**Protein levels across thirteen organs of NSG mice given vehicle or asparaginase [1-154 of 7412]**

Thirteen tissues were collected from immunodeficient NSG mice: two white fat depots, lung, spleen, stomach, small and large intestine, liver, kidney, heart, leg muscle, brain and bone marrow. The mice had received vehicle, a clinical wild-type L-asparaginase, or its Q59L variant, and were sampled over eight days. Asparaginase depletes circulating asparagine and is used against acute lymphoblastic leukaemia. In this profile all treatment groups and time points are pooled within each tissue, so it describes differences between organs rather than drug effects.

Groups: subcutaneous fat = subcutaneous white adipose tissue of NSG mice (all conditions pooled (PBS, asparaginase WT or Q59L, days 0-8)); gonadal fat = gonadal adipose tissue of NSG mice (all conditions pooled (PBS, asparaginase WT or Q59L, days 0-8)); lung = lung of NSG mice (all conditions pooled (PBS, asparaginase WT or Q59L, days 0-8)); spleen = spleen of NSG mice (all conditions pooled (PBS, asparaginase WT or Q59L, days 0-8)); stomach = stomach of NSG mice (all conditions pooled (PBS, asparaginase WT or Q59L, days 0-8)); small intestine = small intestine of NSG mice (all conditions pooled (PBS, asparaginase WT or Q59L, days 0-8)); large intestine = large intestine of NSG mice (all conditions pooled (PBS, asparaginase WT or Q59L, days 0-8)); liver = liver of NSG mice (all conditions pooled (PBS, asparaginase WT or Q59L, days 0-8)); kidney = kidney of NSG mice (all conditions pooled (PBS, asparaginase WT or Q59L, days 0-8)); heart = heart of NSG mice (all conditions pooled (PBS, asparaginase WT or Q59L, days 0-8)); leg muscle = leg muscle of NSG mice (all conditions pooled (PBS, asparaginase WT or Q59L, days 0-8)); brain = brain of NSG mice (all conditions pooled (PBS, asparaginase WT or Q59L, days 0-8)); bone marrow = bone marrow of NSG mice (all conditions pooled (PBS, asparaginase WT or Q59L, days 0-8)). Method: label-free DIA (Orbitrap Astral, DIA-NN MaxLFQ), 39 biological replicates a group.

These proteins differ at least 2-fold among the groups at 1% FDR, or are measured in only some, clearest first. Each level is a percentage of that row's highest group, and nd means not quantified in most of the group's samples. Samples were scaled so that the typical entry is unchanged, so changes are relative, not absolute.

Gene name	Description	subcutaneous fat	gonadal fat	lung	spleen	stomach	small intestine	large intestine	liver	kidney	heart	leg muscle	brain	bone marrow
Myl1	Myosin light chain 1/3, skeletal muscle isoform	<1	<1	<1	<1	<1	<1	<1	<1	<1	<1	100	<1	<1
Myl11	Myosin regulatory light chain 11	<1	<1	nd	nd	nd	nd	nd	nd	nd	<1	100	<1	<1
Myl3	Myosin light chain 3	nd	nd	<1	nd	nd	nd	nd	nd	nd	100	3	nd	<1
Ckm	Creatine kinase M-type	<1	<1	<1	<1	<1	<1	<1	<1	<1	12	100	<1	5
Eno3	Beta-enolase	<1	<1	<1	<1	<1	<1	<1	<1	<1	21	100	<1	6
Fabp4	Fatty acid-binding protein, adipocyte	92	100	<1	<1	2	<1	1	<1	2	14	10	<1	3
Fabp3	Fatty acid-binding protein, heart	<1	<1	<1	<1	<1	nd	<1	<1	3	100	16	2	<1
Mybpc2	Myosin-binding protein C, fast-type	<1	<1	nd	nd	nd	nd	nd	nd	nd	<1	100	nd	<1
Pgam2	Phosphoglycerate mutase 2	<1	<1	<1	nd	<1	<1	nd	nd	<1	30	100	<1	4
Tnnc2	Troponin C, skeletal muscle	<1	<1	nd	nd	nd	nd	nd	nd	nd	<1	100	<1	<1
Myh4	Myosin-4	<1	<1	<1	<1	<1	nd	<1	<1	<1	24	100	<1	<1
Ca3	Carbonic anhydrase 3	79	87	<1	<1	<1	<1	<1	7	2	<1	100	<1	6
Ckmt2	Creatine kinase S-type, mitochondrial	<1	<1	<1	nd	nd	nd	nd	nd	nd	100	55	<1	2
Tnni2	Troponin I, fast skeletal muscle	<1	<1	nd	nd	nd	nd	nd	nd	nd	<1	100	<1	<1
Mb	Myoglobin	<1	<1	<1	<1	nd	nd	nd	nd	nd	100	66	<1	10
Atp2a1	Sarcoplasmic/endoplasmic reticulum calcium ATPase 1	<1	nd	<1	nd	nd	nd	nd	nd	nd	nd	100	nd	4
Ldb3	LIM domain-binding protein 3	<1	<1	<1	<1	<1	<1	<1	nd	<1	47	100	<1	<1
Ak1	Adenylate kinase isoenzyme 1	1	1	<1	<1	1	<1	<1	<1	1	36	100	4	5
S100a9	Protein S100-A9	<1	<1	3	21	<1	nd	nd	<1	<1	<1	<1	<1	100
Pygm	Glycogen phosphorylase, muscle form	<1	<1	<1	<1	<1	<1	<1	<1	<1	15	100	1	4
Atp2a3	Sarcoplasmic/endoplasmic reticulum calcium ATPase 3	<1	<1	1	<1	<1	<1	2	nd	<1	<1	100	<1	1
Rgn	Regucalcin	nd	<1	<1	nd	<1	1	<1	100	<1	<1	<1	<1	nd
Cps1	Carbamoyl-phosphate synthase [ammonia], mitochondrial	nd	nd	<1	<1	<1	5	<1	100	nd	<1	nd	<1	<1
Actn2	Alpha-actinin-2	<1	nd	<1	nd	<1	nd	<1	nd	nd	100	68	1	<1
Actn3	Alpha-actinin-3	<1	<1	nd	nd	nd	nd	nd	nd	nd	nd	100	<1	<1
Ngp	Neutrophilic granule protein	1	1	23	10	<1	nd	<1	3	2	1	1	<1	100
Aldob	Fructose-bisphosphate aldolase B	nd	<1	<1	<1	<1	28	6	100	99	2	1	nd	<1
Tpm2	Tropomyosin beta chain	2	2	1	<1	19	3	22	<1	1	1	100	<1	<1
Casq1	Calsequestrin-1	<1	nd	nd	nd	nd	nd	nd	nd	nd	nd	100	nd	<1
Chil3	Chitinase-like protein 3	<1	<1	12	18	<1	<1	<1	2	1	<1	<1	<1	100
Bhmt	Betaine--homocysteine S-methyltransferase 1	nd	nd	<1	<1	nd	nd	nd	100	<1	<1	1	<1	<1
Myom1	Myomesin-1	1	nd	<1	<1	<1	nd	<1	nd	nd	32	100	<1	<1
Atp5pf	ATP synthase peripheral stalk subunit F6, mitochondrial	7	7	2	<1	7	7	7	24	28	100	35	11	<1
Cox7a1	Cytochrome c oxidase subunit 7A1, mitochondrial	<1	<1	<1	nd	8	nd	2	<1	2	100	29	<1	<1
Myoz1	Myozenin-1	<1	nd	nd	nd	nd	nd	nd	nd	nd	nd	100	nd	nd
Sncb	Beta-synuclein	<1	nd	nd	nd	<1	nd	<1	nd	nd	nd	nd	100	nd
Col1a2	Collagen alpha-2(I) chain	100	16	5	<1	13	2	4	1	2	7	56	<1	<1
Lum	Lumican	100	32	9	3	16	6	17	2	3	12	41	<1	1
S100g	Protein S100-G	nd	nd	3	nd	nd	1	<1	nd	100	nd	nd	nd	nd
Adh1	Alcohol dehydrogenase 1	9	16	9	<1	6	7	39	100	42	5	7	<1	1
Dcn	Decorin	100	49	3	1	16	7	11	<1	2	15	46	<1	<1
Cend1	Cell cycle exit and neuronal differentiation protein 1	1	<1	<1	nd	1	1	2	nd	<1	1	nd	100	nd
Aoc3	Amine oxidase [copper-containing] 3	81	100	1	1	13	3	11	nd	<1	1	2	<1	<1
Myh6	Myosin-6	<1	<1	2	1	<1	nd	nd	nd	nd	100	5	<1	<1
Acta1	Actin, alpha skeletal muscle	3	2	3	2	12	1	8	<1	<1	42	100	<1	<1
Arg1	Arginase-1	<1	1	<1	nd	<1	nd	<1	100	nd	<1	nd	nd	nd
Pecr	Peroxisomal trans-2-enoyl-CoA reductase	1	2	<1	<1	1	2	1	21	100	1	2	<1	<1
Ces3a	Carboxylesterase 3A	nd	nd	nd	<1	nd	nd	nd	100	nd	<1	nd	nd	nd
Pdlim3	PDZ and LIM domain protein 3	2	2	2	3	25	3	30	<1	<1	3	100	<1	<1
Myom2	Myomesin 2	<1	<1	<1	nd	2	nd	3	nd	3	26	100	1	<1
Mybpc3	Myosin-binding protein C, cardiac-type	nd	nd	<1	nd	nd	nd	nd	nd	nd	100	nd	nd	nd
Ldhb	L-lactate dehydrogenase B chain	10	13	5	<1	12	<1	5	<1	34	100	12	31	2
Actg2	Actin, gamma-enteric smooth muscle	6	5	3	6	44	6	38	<1	<1	68	100	<1	2
Mdh2	Malate dehydrogenase, mitochondrial	14	14	5	4	14	<1	10	12	16	100	61	23	6
Cryab	Alpha-crystallin B chain	1	<1	2	<1	4	nd	2	nd	<1	100	13	7	2
Oxct1	Succinyl-CoA:3-ketoacid coenzyme A transferase 1, mitochondrial	15	14	2	4	29	8	10	<1	43	100	15	17	4
Tpm1	Tropomyosin alpha-1 chain	1	<1	1	<1	7	<1	7	<1	1	33	100	<1	<1
Aldoa	Fructose-bisphosphate aldolase A	5	5	2	2	3	<1	3	<1	2	14	100	7	6
Uqcrh	Cytochrome b-c1 complex subunit 6, mitochondrial	nd	nd	nd	nd	nd	nd	nd	<1	2	60	100	<1	nd
Des	Desmin	2	3	5	3	72	6	74	1	2	100	71	<1	<1
Cbr2	Carbonyl reductase [NADPH] 2	9	3	100	<1	2	<1	1	nd	nd	2	3	nd	<1
Ndufv2	NADH dehydrogenase [ubiquinone] flavoprotein 2, mitochondrial	11	11	2	<1	10	5	9	14	32	100	36	17	<1
Eno2	Gamma-enolase	2	<1	<1	nd	2	2	3	nd	nd	1	2	100	nd
Fabp1	Fatty acid-binding protein, liver	nd	nd	<1	<1	nd	7	nd	100	nd	1	nd	nd	<1
Hspb7	Heat shock protein beta-7	<1	<1	1	<1	8	nd	14	nd	nd	100	62	nd	<1
Thy1	Thy-1 membrane glycoprotein	2	1	<1	1	4	<1	5	nd	nd	1	1	100	<1
Plp1	Myelin proteolipid protein	<1	nd	nd	nd	nd	nd	nd	nd	nd	nd	<1	100	nd
Camk2b	Calcium/calmodulin-dependent protein kinase type II subunit beta	nd	nd	nd	nd	<1	nd	<1	nd	nd	<1	20	100	nd
Camk2a	Calcium/calmodulin-dependent protein kinase type II subunit alpha	nd	nd	nd	nd	nd	nd	<1	nd	nd	2	15	100	nd
Inmt	Indolethylamine N-methyltransferase	12	6	100	<1	<1	nd	<1	16	15	2	4	nd	<1
Mat1a	S-adenosylmethionine synthase isoform type-1	nd	nd	<1	<1	<1	nd	nd	100	nd	<1	nd	nd	nd
Cox5a	Cytochrome c oxidase subunit 5A, mitochondrial	7	9	3	<1	11	4	10	14	25	100	33	16	<1
Krt8	Keratin, type II cytoskeletal 8	1	4	11	<1	81	55	100	45	4	<1	nd	<1	7
Eef1a2	Elongation factor 1-alpha 2	nd	nd	<1	nd	<1	nd	<1	nd	nd	49	100	31	5
Syn1	Synapsin-1	<1	<1	<1	<1	<1	<1	2	nd	nd	<1	nd	100	<1
Tagln	Transgelin	11	7	4	16	100	9	96	<1	2	6	3	<1	<1
Stxbp1	Syntaxin-binding protein 1	1	<1	3	1	2	1	2	<1	<1	<1	<1	100	<1
Gimap4	GTPase IMAP family member 4	23	23	100	17	9	10	9	10	19	15	4	<1	15
Myh1	Myosin-1	1	4	<1	nd	nd	nd	nd	nd	nd	<1	100	<1	2
Acy3	N-acyl-aromatic-L-amino acid amidohydrolase (carboxylate-forming)	3	4	<1	<1	<1	2	1	5	100	7	1	<1	<1
Sncg	Gamma-synuclein	100	91	<1	1	3	3	4	<1	2	4	4	3	nd
Atp1a3	Sodium/potassium-transporting ATPase subunit alpha-3	<1	nd	nd	<1	<1	nd	<1	nd	nd	nd	nd	100	<1
Septin3	Neuronal-specific septin-3	nd	nd	nd	<1	<1	nd	2	nd	nd	nd	nd	100	nd
Mtco2	Cytochrome c oxidase subunit 2	13	13	7	7	26	<1	12	7	12	100	33	31	9
Agl	Glycogen debranching enzyme	2	2	<1	<1	1	<1	2	8	<1	20	100	3	3
Myh11	Myosin-11	5	5	7	11	100	36	68	<1	1	1	1	<1	<1
Ehd2	EH domain-containing protein 2	76	100	45	3	16	2	12	<1	1	7	6	<1	2
Atp5f1d	ATP synthase F(1) complex subunit delta, mitochondrial	8	9	3	<1	9	4	8	22	31	100	35	16	<1
Trim72	Tripartite motif-containing protein 72	nd	nd	<1	nd	nd	nd	nd	nd	nd	100	69	nd	1
Col1a1	Collagen alpha-1(I) chain	100	24	21	<1	23	3	7	1	3	8	58	<1	2
Gnmt	Glycine N-methyltransferase	nd	nd	<1	nd	nd	nd	nd	100	<1	1	nd	nd	nd
Tubb3	Tubulin beta-3 chain	5	<1	<1	1	3	2	3	4	<1	7	4	100	nd
Plin1	Perilipin-1	92	100	nd	<1	<1	1	<1	nd	<1	nd	2	nd	<1
Cnp	2',3'-cyclic-nucleotide 3'-phosphodiesterase	3	<1	2	2	1	<1	1	<1	nd	<1	1	100	1
Atp1b1	Sodium/potassium-transporting ATPase subunit beta-1	1	<1	3	<1	9	1	23	4	33	17	4	100	<1
Aldoc	Fructose-bisphosphate aldolase C	<1	<1	1	<1	1	2	3	3	1	<1	1	100	<1
Mybpc1	Myosin-binding protein C, slow-type	1	nd	nd	nd	nd	nd	nd	nd	nd	nd	100	<1	3
Fhl3	Four and a half LIM domains protein 3	3	2	<1	2	1	<1	2	nd	4	4	100	nd	3
Ces1d	Carboxylesterase 1D	81	100	25	1	4	2	5	27	9	6	8	<1	<1
Syngr3	Synaptogyrin-3	<1	<1	nd	2	2	nd	2	nd	nd	1	nd	100	nd
Tnnc1	Troponin C, slow skeletal and cardiac muscles	nd	nd	<1	nd	nd	nd	nd	nd	nd	100	3	nd	nd
Uchl1	Ubiquitin carboxyl-terminal hydrolase isozyme L1	9	2	<1	2	4	4	9	nd	1	5	3	100	<1
Ces1f	Carboxylesterase 1F	83	100	4	<1	12	32	12	100	91	nd	5	nd	<1
Myoz2	Myozenin-2	nd	nd	<1	nd	nd	nd	nd	nd	nd	100	7	nd	nd
Plin4	Perilipin-4	71	100	<1	1	7	3	4	nd	<1	13	12	<1	1
Ass1	Argininosuccinate synthase	<1	<1	2	3	3	1	6	100	87	1	<1	4	5
Gnao1	Guanine nucleotide-binding protein G(o) subunit alpha	2	2	5	1	4	2	4	nd	<1	1	nd	100	nd
Anxa1	Annexin A1	31	35	37	21	20	5	17	2	3	4	7	<1	100
Nefl	Neurofilament light polypeptide	28	<1	nd	<1	<1	nd	1	nd	nd	<1	6	100	nd
Pcbd1	Pterin-4-alpha-carbinolamine dehydratase	1	2	1	<1	5	1	11	47	100	1	nd	2	nd
Mapt	Microtubule-associated protein tau	1	<1	8	2	2	2	3	1	17	13	12	100	nd
Bdh1	D-beta-hydroxybutyrate dehydrogenase, mitochondrial	nd	nd	<1	<1	16	4	15	17	22	100	6	14	1
Pipox	Peroxisomal sarcosine oxidase	nd	nd	nd	nd	nd	2	nd	34	100	nd	nd	<1	nd
Adipoq	Adiponectin	49	100	2	1	3	nd	1	2	2	34	30	<1	3
Fbp1	Fructose-1,6-bisphosphatase 1	nd	nd	<1	nd	nd	2	<1	70	100	nd	nd	nd	1
Cox5b	Cytochrome c oxidase subunit 5B, mitochondrial	12	12	3	<1	16	6	15	20	33	100	45	19	1
Pfkm	ATP-dependent 6-phosphofructokinase, muscle type	2	1	2	1	2	<1	2	<1	1	36	100	16	6
Basp1	Brain acid soluble protein 1	3	3	1	1	3	4	3	<1	<1	1	2	100	<1
Dnm1	Dynamin-1	2	1	1	1	1	2	1	nd	1	<1	1	100	2
Nudt19	Acyl-coenzyme A diphosphatase NUDT19	3	4	<1	3	2	2	4	8	100	5	2	<1	4
Ldhd	Probable D-lactate dehydrogenase, mitochondrial	4	6	nd	nd	4	nd	<1	11	100	2	1	<1	nd
Nudt7	Peroxisomal coenzyme A diphosphatase NUDT7	19	32	nd	1	<1	7	<1	100	5	18	5	1	2
Pkm	Pyruvate kinase PKM	6	5	5	4	11	4	8	<1	3	18	100	15	8
Tnni3	Troponin I, cardiac muscle	nd	nd	<1	nd	nd	nd	nd	nd	nd	100	nd	nd	nd
Casq2	Calsequestrin-2	nd	nd	2	nd	<1	nd	<1	nd	nd	100	4	<1	nd
Mpo	Myeloperoxidase	<1	<1	3	11	nd	nd	nd	<1	nd	<1	nd	nd	100
Lcn2	Neutrophil gelatinase-associated lipocalin	<1	1	3	13	nd	nd	nd	nd	nd	nd	nd	nd	100
Tnnt2	Troponin T, cardiac muscle	nd	nd	<1	nd	nd	nd	nd	nd	nd	100	2	nd	nd
Neb	Nebulin	2	2	2	2	2	nd	3	3	3	5	100	1	<1
Srl	Sarcalumenin	<1	nd	1	nd	nd	nd	nd	nd	nd	57	100	nd	3
Gpm6a	Neuronal membrane glycoprotein M6-a	nd	3	2	<1	1	nd	<1	nd	3	nd	nd	100	nd
Syp	Synaptophysin	1	<1	<1	nd	2	nd	1	nd	nd	1	nd	100	nd
Snap25	Synaptosomal-associated protein 25	<1	nd	nd	nd	2	1	3	nd	nd	nd	nd	100	nd
Vil1	Villin-1	nd	nd	nd	nd	3	72	51	<1	100	nd	nd	nd	nd
Ndufab1	Acyl carrier protein, mitochondrial	9	11	3	<1	9	nd	7	10	22	100	31	16	1
Ampd3	AMP deaminase 3	1	1	2	2	<1	1	2	nd	<1	2	100	2	3
Mpz	Myelin protein P0	100	nd	<1	nd	nd	nd	nd	nd	nd	nd	30	nd	<1
Lipe	Hormone-sensitive lipase	80	100	2	2	1	3	<1	<1	1	1	2	<1	2
Slc1a3	Excitatory amino acid transporter 1	8	6	1	nd	<1	nd	nd	nd	nd	nd	nd	100	nd
Hspb6	Heat shock protein beta-6	1	1	<1	nd	8	3	7	nd	nd	100	44	nd	1
Cacna1s	Voltage-dependent L-type calcium channel subunit alpha-1S	13	9	13	nd	1	12	5	41	100	4	7	<1	<1
Ckmt1	Creatine kinase U-type, mitochondrial	1	<1	3	<1	79	8	65	nd	11	46	67	100	7
Syn2	Synapsin-2	2	2	1	2	4	3	4	nd	<1	2	nd	100	nd
Map6	Microtubule-associated protein 6	2	<1	2	<1	2	3	4	nd	nd	1	2	100	nd
Cav1	Caveolin-1	82	100	63	5	21	6	17	nd	<1	20	9	<1	<1
Syt1	Synaptotagmin-1	<1	nd	nd	1	2	nd	2	nd	nd	1	nd	100	nd
Crmp1	Dihydropyrimidinase-related protein 1	2	1	nd	<1	3	4	5	nd	nd	<1	nd	100	nd
Krt18	Keratin, type I cytoskeletal 18	nd	2	9	nd	46	17	29	100	11	1	nd	<1	nd
Cth	Cystathionine gamma-lyase	5	4	2	<1	4	6	15	100	32	1	nd	2	nd
Fasn	Fatty acid synthase	100	85	20	5	10	6	7	18	3	<1	3	8	6
Idh2	Isocitrate dehydrogenase [NADP], mitochondrial	3	3	4	1	7	<1	3	2	9	100	9	2	2
Cnn1	Calponin-1	3	2	6	5	99	9	100	nd	<1	1	<1	nd	nd
Hao2	2-Hydroxyacid oxidase 2	nd	nd	nd	nd	nd	<1	25	nd	100	nd	nd	nd	nd
Ehhadh	Peroxisomal bifunctional enzyme	12	18	1	2	3	8	4	22	100	3	4	<1	2

Fast-twitch contractile and glycolytic proteins such as Myh4, Tnnc2, Actn3 and Pygm peak in leg muscle, while Myl3, Fabp3 and the sarcomeric mitochondrial creatine kinase Ckmt2 peak in heart. Cps1, Bhmt and Rgn peak in liver, and aldolase B is as high in kidney as in liver. Neutrophil granule proteins (S100a9, Ngp, Chil3) peak in bone marrow; NSG mice lack mature lymphocytes, so the spleen and marrow are mainly myeloid and erythroid.